Protein levels across six human KRAS-mutant pancreatic cancer cell lines (1 to 167 of 8025)

Whole-cell lysates of six human pancreatic ductal adenocarcinoma lines were analysed: AsPC-1, HPAC, MIA PaCa-2, PANC-1, Panc 10.05 and SW1990. All carry activating KRAS mutations, which drive growth mainly through the RAF-MEK-ERK kinase cascade. Each line's level here is the average over cells treated with vehicle or the selective ERK1/2 inhibitor SCH772984 for 1 or 24 hours, so the profile reflects differences between lines rather than drug effects.

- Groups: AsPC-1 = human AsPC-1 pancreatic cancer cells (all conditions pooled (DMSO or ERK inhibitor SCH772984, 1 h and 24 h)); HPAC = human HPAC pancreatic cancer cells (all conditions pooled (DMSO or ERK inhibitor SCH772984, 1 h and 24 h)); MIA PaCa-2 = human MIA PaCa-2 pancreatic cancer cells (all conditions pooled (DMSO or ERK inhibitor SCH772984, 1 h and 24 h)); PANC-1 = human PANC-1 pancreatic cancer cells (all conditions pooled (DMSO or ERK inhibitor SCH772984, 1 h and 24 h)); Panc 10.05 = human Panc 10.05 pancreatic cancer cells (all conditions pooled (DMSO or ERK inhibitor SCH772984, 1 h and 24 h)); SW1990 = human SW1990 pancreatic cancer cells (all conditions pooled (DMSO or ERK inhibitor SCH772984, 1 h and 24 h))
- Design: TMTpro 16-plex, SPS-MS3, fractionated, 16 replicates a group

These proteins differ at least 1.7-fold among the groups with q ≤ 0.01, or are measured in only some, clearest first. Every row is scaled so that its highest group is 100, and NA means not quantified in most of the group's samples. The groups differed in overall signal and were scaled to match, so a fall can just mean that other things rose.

- TAGLN; AsPC-1 = <1, HPAC = <1, MIA PaCa-2 = 15, PANC-1 = <1, Panc 10.05 = <1, SW1990 = 100
- PGM2L1; AsPC-1 = <1, HPAC = 100, MIA PaCa-2 = NA, PANC-1 = 37, Panc 10.05 = 8, SW1990 = 3
- TECPR1; AsPC-1 = 100, HPAC = <1, MIA PaCa-2 = <1, PANC-1 = <1, Panc 10.05 = <1, SW1990 = <1
- IGF2BP1; AsPC-1 = NA, HPAC = NA, MIA PaCa-2 = NA, PANC-1 = 100, Panc 10.05 = 1, SW1990 = <1
- UNC13D; AsPC-1 = 31, HPAC = 19, MIA PaCa-2 = NA, PANC-1 = <1, Panc 10.05 = 76, SW1990 = 100
- PLEKHG2; AsPC-1 = <1, HPAC = NA, MIA PaCa-2 = 5, PANC-1 = 100, Panc 10.05 = <1, SW1990 = <1
- IFIT2; AsPC-1 = 1, HPAC = 10, MIA PaCa-2 = <1, PANC-1 = 10, Panc 10.05 = 100, SW1990 = 16
- ALDH1A1; AsPC-1 = 12, HPAC = <1, MIA PaCa-2 = 100, PANC-1 = <1, Panc 10.05 = <1, SW1990 = <1
- BCAM; AsPC-1 = <1, HPAC = 6, MIA PaCa-2 = 21, PANC-1 = 22, Panc 10.05 = 34, SW1990 = 100
- KCNK5; AsPC-1 = <1, HPAC = 21, MIA PaCa-2 = <1, PANC-1 = NA, Panc 10.05 = 100, SW1990 = NA
- KRT7; AsPC-1 = <1, HPAC = 100, MIA PaCa-2 = <1, PANC-1 = <1, Panc 10.05 = 60, SW1990 = 40
- SLC26A2; AsPC-1 = 35, HPAC = NA, MIA PaCa-2 = <1, PANC-1 = 100, Panc 10.05 = NA, SW1990 = NA
- ZNF185; AsPC-1 = <1, HPAC = 12, MIA PaCa-2 = NA, PANC-1 = 5, Panc 10.05 = 27, SW1990 = 100
- FBP1; AsPC-1 = 100, HPAC = 33, MIA PaCa-2 = NA, PANC-1 = NA, Panc 10.05 = 26, SW1990 = <1
- LDHB; AsPC-1 = <1, HPAC = 2, MIA PaCa-2 = NA, PANC-1 = 100, Panc 10.05 = NA, SW1990 = <1
- NDRG1; AsPC-1 = 51, HPAC = 100, MIA PaCa-2 = 2, PANC-1 = <1, Panc 10.05 = 85, SW1990 = 17
- RBSN; AsPC-1 = <1, HPAC = <1, MIA PaCa-2 = <1, PANC-1 = <1, Panc 10.05 = 100, SW1990 = <1
- NPAT; AsPC-1 = <1, HPAC = <1, MIA PaCa-2 = 2, PANC-1 = <1, Panc 10.05 = 100, SW1990 = 3
- VIM; AsPC-1 = 72, HPAC = <1, MIA PaCa-2 = 69, PANC-1 = 100, Panc 10.05 = <1, SW1990 = 53
- NES; AsPC-1 = 2, HPAC = <1, MIA PaCa-2 = 2, PANC-1 = 100, Panc 10.05 = <1, SW1990 = 27
- VAMP8; AsPC-1 = 24, HPAC = 86, MIA PaCa-2 = <1, PANC-1 = 38, Panc 10.05 = 29, SW1990 = 100
- VIL1; AsPC-1 = 100, HPAC = NA, MIA PaCa-2 = <1, PANC-1 = <1, Panc 10.05 = 1, SW1990 = NA
- MUC4; AsPC-1 = NA, HPAC = 100, MIA PaCa-2 = NA, PANC-1 = 3, Panc 10.05 = 23, SW1990 = <1
- S100A4; AsPC-1 = 67, HPAC = 100, MIA PaCa-2 = 19, PANC-1 = 5, Panc 10.05 = <1, SW1990 = 65
- MISP; AsPC-1 = 100, HPAC = 82, MIA PaCa-2 = <1, PANC-1 = 2, Panc 10.05 = 62, SW1990 = 69
- BASP1; AsPC-1 = NA, HPAC = NA, MIA PaCa-2 = NA, PANC-1 = 100, Panc 10.05 = NA, SW1990 = <1
- CCDC88C; AsPC-1 = <1, HPAC = 100, MIA PaCa-2 = 1, PANC-1 = 1, Panc 10.05 = 3, SW1990 = 4
- TMEM135; AsPC-1 = 100, HPAC = 4, MIA PaCa-2 = 6, PANC-1 = 25, Panc 10.05 = 3, SW1990 = <1
- MFGE8; AsPC-1 = <1, HPAC = 4, MIA PaCa-2 = 2, PANC-1 = 100, Panc 10.05 = 13, SW1990 = 6
- KDM4B; AsPC-1 = <1, HPAC = 1, MIA PaCa-2 = 7, PANC-1 = 5, Panc 10.05 = NA, SW1990 = 100
- ERRFI1; AsPC-1 = <1, HPAC = 1, MIA PaCa-2 = 99, PANC-1 = 100, Panc 10.05 = 7, SW1990 = 5
- ESRP1; AsPC-1 = NA, HPAC = 100, MIA PaCa-2 = 1, PANC-1 = <1, Panc 10.05 = 56, SW1990 = 13
- MUC1; AsPC-1 = <1, HPAC = 100, MIA PaCa-2 = <1, PANC-1 = <1, Panc 10.05 = 22, SW1990 = 15
- AKR1C1; AsPC-1 = 54, HPAC = 100, MIA PaCa-2 = 21, PANC-1 = <1, Panc 10.05 = NA, SW1990 = 4
- CDH17; AsPC-1 = 100, HPAC = NA, MIA PaCa-2 = NA, PANC-1 = NA, Panc 10.05 = NA, SW1990 = <1
- ALDH2; AsPC-1 = 100, HPAC = NA, MIA PaCa-2 = <1, PANC-1 = 7, Panc 10.05 = 1, SW1990 = 5
- NUP210; AsPC-1 = <1, HPAC = 100, MIA PaCa-2 = 12, PANC-1 = 31, Panc 10.05 = 48, SW1990 = 20
- MDK; AsPC-1 = 100, HPAC = 7, MIA PaCa-2 = <1, PANC-1 = 12, Panc 10.05 = 5, SW1990 = 45
- MUC5AC; AsPC-1 = NA, HPAC = 100, MIA PaCa-2 = <1, PANC-1 = NA, Panc 10.05 = <1, SW1990 = 46
- CALB2; AsPC-1 = 46, HPAC = NA, MIA PaCa-2 = 100, PANC-1 = <1, Panc 10.05 = 14, SW1990 = 64
- NID1; AsPC-1 = NA, HPAC = <1, MIA PaCa-2 = NA, PANC-1 = 100, Panc 10.05 = NA, SW1990 = 3
- ACAD11; AsPC-1 = 11, HPAC = <1, MIA PaCa-2 = 100, PANC-1 = 36, Panc 10.05 = <1, SW1990 = 17
- ITGB4; AsPC-1 = 43, HPAC = 63, MIA PaCa-2 = <1, PANC-1 = <1, Panc 10.05 = 38, SW1990 = 100
- INPP5D; AsPC-1 = 100, HPAC = <1, MIA PaCa-2 = NA, PANC-1 = 10, Panc 10.05 = 3, SW1990 = NA
- MX1; AsPC-1 = NA, HPAC = 14, MIA PaCa-2 = <1, PANC-1 = 1, Panc 10.05 = 46, SW1990 = 100
- RAPGEF3; AsPC-1 = NA, HPAC = 100, MIA PaCa-2 = NA, PANC-1 = NA, Panc 10.05 = NA, SW1990 = <1
- ARHGAP11A; AsPC-1 = <1, HPAC = <1, MIA PaCa-2 = <1, PANC-1 = NA, Panc 10.05 = 100, SW1990 = NA
- CCDC120; AsPC-1 = NA, HPAC = <1, MIA PaCa-2 = NA, PANC-1 = <1, Panc 10.05 = 4, SW1990 = 100
- DOCK11; AsPC-1 = 1, HPAC = NA, MIA PaCa-2 = 100, PANC-1 = <1, Panc 10.05 = <1, SW1990 = <1
- C1orf43; AsPC-1 = NA, HPAC = <1, MIA PaCa-2 = NA, PANC-1 = 4, Panc 10.05 = 100, SW1990 = <1
- ERBB3; AsPC-1 = 100, HPAC = 96, MIA PaCa-2 = NA, PANC-1 = NA, Panc 10.05 = 17, SW1990 = <1
- NAV2; AsPC-1 = NA, HPAC = 100, MIA PaCa-2 = NA, PANC-1 = NA, Panc 10.05 = 16, SW1990 = <1
- COL17A1; AsPC-1 = 100, HPAC = 10, MIA PaCa-2 = 2, PANC-1 = NA, Panc 10.05 = <1, SW1990 = 24
- IFI16; AsPC-1 = 35, HPAC = 42, MIA PaCa-2 = 10, PANC-1 = <1, Panc 10.05 = 84, SW1990 = 100
- MAOA; AsPC-1 = NA, HPAC = 49, MIA PaCa-2 = NA, PANC-1 = NA, Panc 10.05 = 100, SW1990 = <1
- MARCKS; AsPC-1 = 100, HPAC = 78, MIA PaCa-2 = <1, PANC-1 = 38, Panc 10.05 = 24, SW1990 = 47
- BCAT1; AsPC-1 = <1, HPAC = <1, MIA PaCa-2 = NA, PANC-1 = NA, Panc 10.05 = 11, SW1990 = 100
- MAP1B; AsPC-1 = NA, HPAC = 6, MIA PaCa-2 = <1, PANC-1 = 75, Panc 10.05 = <1, SW1990 = 100
- TMEM164; AsPC-1 = 100, HPAC = 3, MIA PaCa-2 = NA, PANC-1 = <1, Panc 10.05 = <1, SW1990 = 4
- AKAP12; AsPC-1 = 38, HPAC = 26, MIA PaCa-2 = <1, PANC-1 = 100, Panc 10.05 = 2, SW1990 = 16
- HLA-DRB1; AsPC-1 = NA, HPAC = <1, MIA PaCa-2 = NA, PANC-1 = 1, Panc 10.05 = <1, SW1990 = 100
- PHF10; AsPC-1 = <1, HPAC = 100, MIA PaCa-2 = 73, PANC-1 = 33, Panc 10.05 = 49, SW1990 = 37
- HDAC6; AsPC-1 = 29, HPAC = <1, MIA PaCa-2 = 29, PANC-1 = 100, Panc 10.05 = 35, SW1990 = 19
- SCEL; AsPC-1 = NA, HPAC = 25, MIA PaCa-2 = <1, PANC-1 = <1, Panc 10.05 = 17, SW1990 = 100
- MYPN; AsPC-1 = NA, HPAC = NA, MIA PaCa-2 = 100, PANC-1 = 35, Panc 10.05 = NA, SW1990 = <1
- MYO1A; AsPC-1 = 100, HPAC = NA, MIA PaCa-2 = <1, PANC-1 = NA, Panc 10.05 = 3, SW1990 = <1
- FAAH; AsPC-1 = NA, HPAC = 100, MIA PaCa-2 = NA, PANC-1 = 7, Panc 10.05 = NA, SW1990 = <1
- FLNC; AsPC-1 = <1, HPAC = 1, MIA PaCa-2 = <1, PANC-1 = 21, Panc 10.05 = 3, SW1990 = 100
- ALAD; AsPC-1 = 6, HPAC = 3, MIA PaCa-2 = 3, PANC-1 = <1, Panc 10.05 = 6, SW1990 = 100
- SBF2; AsPC-1 = 44, HPAC = <1, MIA PaCa-2 = 3, PANC-1 = 100, Panc 10.05 = 4, SW1990 = NA
- KIF7; AsPC-1 = 2, HPAC = 9, MIA PaCa-2 = <1, PANC-1 = 100, Panc 10.05 = NA, SW1990 = 23
- GPA33; AsPC-1 = 100, HPAC = <1, MIA PaCa-2 = NA, PANC-1 = <1, Panc 10.05 = NA, SW1990 = NA
- BET1; AsPC-1 = 100, HPAC = 37, MIA PaCa-2 = 10, PANC-1 = 9, Panc 10.05 = 8, SW1990 = <1
- MBOAT2; AsPC-1 = 29, HPAC = 41, MIA PaCa-2 = <1, PANC-1 = 9, Panc 10.05 = 20, SW1990 = 100
- LAMC2; AsPC-1 = 16, HPAC = 100, MIA PaCa-2 = <1, PANC-1 = <1, Panc 10.05 = 16, SW1990 = 64
- ANXA3; AsPC-1 = 10, HPAC = 33, MIA PaCa-2 = <1, PANC-1 = <1, Panc 10.05 = 66, SW1990 = 100
- SLC12A7; AsPC-1 = 53, HPAC = 100, MIA PaCa-2 = 72, PANC-1 = 93, Panc 10.05 = 15, SW1990 = <1
- TRPM7; AsPC-1 = NA, HPAC = 100, MIA PaCa-2 = <1, PANC-1 = 29, Panc 10.05 = <1, SW1990 = NA
- RBKS; AsPC-1 = 13, HPAC = 27, MIA PaCa-2 = 24, PANC-1 = 100, Panc 10.05 = <1, SW1990 = 25
- RALGAPA2; AsPC-1 = 100, HPAC = 72, MIA PaCa-2 = 5, PANC-1 = 2, Panc 10.05 = 2, SW1990 = <1
- SURF1; AsPC-1 = 40, HPAC = 81, MIA PaCa-2 = 100, PANC-1 = 39, Panc 10.05 = 42, SW1990 = <1
- COL5A2; AsPC-1 = <1, HPAC = NA, MIA PaCa-2 = 100, PANC-1 = 29, Panc 10.05 = NA, SW1990 = 1
- C6orf141; AsPC-1 = 100, HPAC = NA, MIA PaCa-2 = NA, PANC-1 = NA, Panc 10.05 = NA, SW1990 = <1
- RAPGEF1; AsPC-1 = 5, HPAC = 20, MIA PaCa-2 = 36, PANC-1 = 100, Panc 10.05 = 5, SW1990 = <1
- L3HYPDH; AsPC-1 = 50, HPAC = NA, MIA PaCa-2 = 8, PANC-1 = 100, Panc 10.05 = <1, SW1990 = 34
- ZNF131; AsPC-1 = 8, HPAC = 100, MIA PaCa-2 = 13, PANC-1 = 8, Panc 10.05 = 4, SW1990 = <1
- HAPLN3; AsPC-1 = NA, HPAC = <1, MIA PaCa-2 = NA, PANC-1 = 100, Panc 10.05 = NA, SW1990 = 24
- NOTCH1; AsPC-1 = 100, HPAC = <1, MIA PaCa-2 = 31, PANC-1 = 3, Panc 10.05 = <1, SW1990 = 32
- MAGED1; AsPC-1 = <1, HPAC = <1, MIA PaCa-2 = 100, PANC-1 = 36, Panc 10.05 = 9, SW1990 = 74
- FBXO11; AsPC-1 = <1, HPAC = 16, MIA PaCa-2 = 100, PANC-1 = 34, Panc 10.05 = NA, SW1990 = 27
- LAD1; AsPC-1 = 83, HPAC = 58, MIA PaCa-2 = <1, PANC-1 = 5, Panc 10.05 = 69, SW1990 = 100
- PKP2; AsPC-1 = 42, HPAC = 53, MIA PaCa-2 = <1, PANC-1 = <1, Panc 10.05 = 100, SW1990 = 67
- C6orf132; AsPC-1 = 23, HPAC = 100, MIA PaCa-2 = 9, PANC-1 = <1, Panc 10.05 = 58, SW1990 = 79
- KATNIP; AsPC-1 = 100, HPAC = NA, MIA PaCa-2 = 54, PANC-1 = <1, Panc 10.05 = NA, SW1990 = 51
- TJP2; AsPC-1 = 78, HPAC = 100, MIA PaCa-2 = <1, PANC-1 = 24, Panc 10.05 = 60, SW1990 = 16
- NUDT14; AsPC-1 = <1, HPAC = 48, MIA PaCa-2 = 23, PANC-1 = 14, Panc 10.05 = 100, SW1990 = 18
- MMAB; AsPC-1 = 26, HPAC = 21, MIA PaCa-2 = 17, PANC-1 = 34, Panc 10.05 = 100, SW1990 = <1
- CCDC168; AsPC-1 = <1, HPAC = 2, MIA PaCa-2 = 5, PANC-1 = 2, Panc 10.05 = <1, SW1990 = 100
- PUS10; AsPC-1 = 9, HPAC = NA, MIA PaCa-2 = <1, PANC-1 = 100, Panc 10.05 = NA, SW1990 = 12
- ANPEP; AsPC-1 = 100, HPAC = NA, MIA PaCa-2 = <1, PANC-1 = 86, Panc 10.05 = 33, SW1990 = 27
- HSD17B2; AsPC-1 = 100, HPAC = NA, MIA PaCa-2 = NA, PANC-1 = NA, Panc 10.05 = NA, SW1990 = <1
- DDX12P; AsPC-1 = <1, HPAC = NA, MIA PaCa-2 = <1, PANC-1 = 100, Panc 10.05 = NA, SW1990 = NA
- LGALS4; AsPC-1 = 100, HPAC = NA, MIA PaCa-2 = NA, PANC-1 = <1, Panc 10.05 = NA, SW1990 = NA
- HES1; AsPC-1 = NA, HPAC = 11, MIA PaCa-2 = 100, PANC-1 = NA, Panc 10.05 = NA, SW1990 = <1
- EPHB2; AsPC-1 = 66, HPAC = 32, MIA PaCa-2 = <1, PANC-1 = 100, Panc 10.05 = <1, SW1990 = 88
- CDA; AsPC-1 = 100, HPAC = <1, MIA PaCa-2 = <1, PANC-1 = <1, Panc 10.05 = 28, SW1990 = 17
- AEBP2; AsPC-1 = 100, HPAC = 9, MIA PaCa-2 = 24, PANC-1 = 3, Panc 10.05 = <1, SW1990 = NA
- DNM1; AsPC-1 = 100, HPAC = NA, MIA PaCa-2 = NA, PANC-1 = <1, Panc 10.05 = NA, SW1990 = 9
- MUC16; AsPC-1 = <1, HPAC = 20, MIA PaCa-2 = 51, PANC-1 = 19, Panc 10.05 = 11, SW1990 = 100
- DPYSL3; AsPC-1 = <1, HPAC = 38, MIA PaCa-2 = <1, PANC-1 = NA, Panc 10.05 = NA, SW1990 = 100
- MYO5B; AsPC-1 = 24, HPAC = 100, MIA PaCa-2 = <1, PANC-1 = NA, Panc 10.05 = 23, SW1990 = 9
- GPD1L; AsPC-1 = 36, HPAC = 100, MIA PaCa-2 = 91, PANC-1 = 14, Panc 10.05 = <1, SW1990 = 37
- NSD2; AsPC-1 = <1, HPAC = 100, MIA PaCa-2 = 4, PANC-1 = 2, Panc 10.05 = 9, SW1990 = 2
- OAS2; AsPC-1 = <1, HPAC = 21, MIA PaCa-2 = NA, PANC-1 = NA, Panc 10.05 = 100, SW1990 = 64
- TMEM63B; AsPC-1 = 12, HPAC = <1, MIA PaCa-2 = 15, PANC-1 = 59, Panc 10.05 = 6, SW1990 = 100
- PTEN; AsPC-1 = 13, HPAC = 100, MIA PaCa-2 = 5, PANC-1 = 3, Panc 10.05 = <1, SW1990 = 4
- MYEF2; AsPC-1 = 2, HPAC = 34, MIA PaCa-2 = 20, PANC-1 = 100, Panc 10.05 = 13, SW1990 = <1
- TGFBR2; AsPC-1 = 13, HPAC = 53, MIA PaCa-2 = 2, PANC-1 = 37, Panc 10.05 = 100, SW1990 = <1
- SERPINE1; AsPC-1 = NA, HPAC = NA, MIA PaCa-2 = <1, PANC-1 = 100, Panc 10.05 = 27, SW1990 = 29
- HERC5; AsPC-1 = NA, HPAC = 49, MIA PaCa-2 = NA, PANC-1 = 5, Panc 10.05 = 100, SW1990 = <1
- AXL; AsPC-1 = 11, HPAC = 24, MIA PaCa-2 = <1, PANC-1 = 13, Panc 10.05 = 100, SW1990 = 28
- PTAR1; AsPC-1 = 100, HPAC = 19, MIA PaCa-2 = 19, PANC-1 = 8, Panc 10.05 = 65, SW1990 = <1
- ASPHD1; AsPC-1 = 100, HPAC = NA, MIA PaCa-2 = 19, PANC-1 = 70, Panc 10.05 = NA, SW1990 = <1
- PLSCR1; AsPC-1 = 29, HPAC = 71, MIA PaCa-2 = <1, PANC-1 = 7, Panc 10.05 = 58, SW1990 = 100
- CTBS; AsPC-1 = 12, HPAC = 21, MIA PaCa-2 = 18, PANC-1 = 100, Panc 10.05 = 6, SW1990 = <1
- NAPRT; AsPC-1 = 57, HPAC = 53, MIA PaCa-2 = <1, PANC-1 = 8, Panc 10.05 = 100, SW1990 = 73
- VARS2; AsPC-1 = 8, HPAC = <1, MIA PaCa-2 = 12, PANC-1 = 10, Panc 10.05 = 7, SW1990 = 100
- TMEM120A; AsPC-1 = 96, HPAC = 5, MIA PaCa-2 = 100, PANC-1 = 33, Panc 10.05 = <1, SW1990 = <1
- ASH1L; AsPC-1 = 20, HPAC = 100, MIA PaCa-2 = 56, PANC-1 = <1, Panc 10.05 = <1, SW1990 = 13
- OAS1; AsPC-1 = 33, HPAC = 100, MIA PaCa-2 = <1, PANC-1 = NA, Panc 10.05 = 10, SW1990 = 67
- PLIN2; AsPC-1 = 3, HPAC = 5, MIA PaCa-2 = 100, PANC-1 = <1, Panc 10.05 = NA, SW1990 = 40
- CYP27C1; AsPC-1 = NA, HPAC = <1, MIA PaCa-2 = 100, PANC-1 = NA, Panc 10.05 = NA, SW1990 = <1
- ICAM1; AsPC-1 = <1, HPAC = 2, MIA PaCa-2 = <1, PANC-1 = 100, Panc 10.05 = 27, SW1990 = 6
- PPP1R3D; AsPC-1 = 2, HPAC = 5, MIA PaCa-2 = <1, PANC-1 = 14, Panc 10.05 = 43, SW1990 = 100
- ZBTB7B; AsPC-1 = 16, HPAC = 13, MIA PaCa-2 = <1, PANC-1 = 7, Panc 10.05 = 100, SW1990 = 1
- APEX2; AsPC-1 = NA, HPAC = 2, MIA PaCa-2 = 100, PANC-1 = 2, Panc 10.05 = 81, SW1990 = <1
- MX2; AsPC-1 = 10, HPAC = NA, MIA PaCa-2 = NA, PANC-1 = <1, Panc 10.05 = 46, SW1990 = 100
- FCHSD2; AsPC-1 = NA, HPAC = <1, MIA PaCa-2 = 10, PANC-1 = 11, Panc 10.05 = NA, SW1990 = 100
- PITX1; AsPC-1 = NA, HPAC = 14, MIA PaCa-2 = 3, PANC-1 = 100, Panc 10.05 = 28, SW1990 = <1
- GSTM3; AsPC-1 = NA, HPAC = NA, MIA PaCa-2 = 22, PANC-1 = 100, Panc 10.05 = <1, SW1990 = 85
- PRSS22; AsPC-1 = NA, HPAC = 100, MIA PaCa-2 = NA, PANC-1 = NA, Panc 10.05 = <1, SW1990 = <1
- MRTFA; AsPC-1 = <1, HPAC = 91, MIA PaCa-2 = 30, PANC-1 = 100, Panc 10.05 = 32, SW1990 = 18
- DENND6A; AsPC-1 = 35, HPAC = NA, MIA PaCa-2 = 18, PANC-1 = <1, Panc 10.05 = 100, SW1990 = 5
- HIF1A; AsPC-1 = NA, HPAC = 100, MIA PaCa-2 = <1, PANC-1 = NA, Panc 10.05 = NA, SW1990 = NA
- OBSL1; AsPC-1 = 11, HPAC = 12, MIA PaCa-2 = 100, PANC-1 = 19, Panc 10.05 = <1, SW1990 = 94
- TMEM131; AsPC-1 = 6, HPAC = <1, MIA PaCa-2 = 100, PANC-1 = 40, Panc 10.05 = 11, SW1990 = 39
- PARD6B; AsPC-1 = 35, HPAC = 47, MIA PaCa-2 = <1, PANC-1 = 100, Panc 10.05 = 56, SW1990 = 6
- HSPG2; AsPC-1 = 29, HPAC = 54, MIA PaCa-2 = <1, PANC-1 = 100, Panc 10.05 = 19, SW1990 = 77
- EXOC6; AsPC-1 = <1, HPAC = 23, MIA PaCa-2 = 6, PANC-1 = 44, Panc 10.05 = 100, SW1990 = 11
- AKR7A3; AsPC-1 = 100, HPAC = NA, MIA PaCa-2 = NA, PANC-1 = <1, Panc 10.05 = NA, SW1990 = NA
- RAB20; AsPC-1 = <1, HPAC = 100, MIA PaCa-2 = NA, PANC-1 = 51, Panc 10.05 = NA, SW1990 = 57
- F2R; AsPC-1 = NA, HPAC = NA, MIA PaCa-2 = 100, PANC-1 = 11, Panc 10.05 = <1, SW1990 = 2
- CD82; AsPC-1 = 100, HPAC = 4, MIA PaCa-2 = <1, PANC-1 = 2, Panc 10.05 = NA, SW1990 = 5
- FARP1; AsPC-1 = NA, HPAC = 94, MIA PaCa-2 = <1, PANC-1 = 80, Panc 10.05 = NA, SW1990 = 100
- LYZ; AsPC-1 = 100, HPAC = 12, MIA PaCa-2 = NA, PANC-1 = NA, Panc 10.05 = NA, SW1990 = <1
- SIX4; AsPC-1 = <1, HPAC = 100, MIA PaCa-2 = 33, PANC-1 = 2, Panc 10.05 = 76, SW1990 = 30
- GBP1; AsPC-1 = 49, HPAC = 41, MIA PaCa-2 = 7, PANC-1 = <1, Panc 10.05 = 54, SW1990 = 100
- SERPINB2; AsPC-1 = NA, HPAC = 2, MIA PaCa-2 = <1, PANC-1 = NA, Panc 10.05 = NA, SW1990 = 100
- CA2; AsPC-1 = 100, HPAC = <1, MIA PaCa-2 = NA, PANC-1 = <1, Panc 10.05 = 50, SW1990 = 17
- SP110; AsPC-1 = 11, HPAC = 7, MIA PaCa-2 = 8, PANC-1 = <1, Panc 10.05 = 39, SW1990 = 100
- CHST4; AsPC-1 = 100, HPAC = NA, MIA PaCa-2 = NA, PANC-1 = 4, Panc 10.05 = NA, SW1990 = <1
- GNA12; AsPC-1 = NA, HPAC = 7, MIA PaCa-2 = 11, PANC-1 = 100, Panc 10.05 = 9, SW1990 = <1
- ASMTL; AsPC-1 = 4, HPAC = <1, MIA PaCa-2 = 100, PANC-1 = 7, Panc 10.05 = 2, SW1990 = 15
- PCDHA3; AsPC-1 = 31, HPAC = 27, MIA PaCa-2 = 100, PANC-1 = NA, Panc 10.05 = NA, SW1990 = <1
- ANXA8; AsPC-1 = NA, HPAC = <1, MIA PaCa-2 = NA, PANC-1 = NA, Panc 10.05 = NA, SW1990 = 100
- HMGCR; AsPC-1 = <1, HPAC = 82, MIA PaCa-2 = 25, PANC-1 = 100, Panc 10.05 = 32, SW1990 = 20
- CPNE2; AsPC-1 = NA, HPAC = <1, MIA PaCa-2 = 28, PANC-1 = 100, Panc 10.05 = 32, SW1990 = 3

The lines split along an epithelial–mesenchymal axis. Vimentin is near zero in HPAC and Panc 10.05 but high in PANC-1, MIA PaCa-2 and AsPC-1, and nestin peaks in PANC-1. Keratin 7 and mucin-4 are highest in HPAC, and mucin-4 was not detected in MIA PaCa-2. Each line was labelled and measured in its own isobaric-tag set, so comparisons between lines are less precise than comparisons within one set.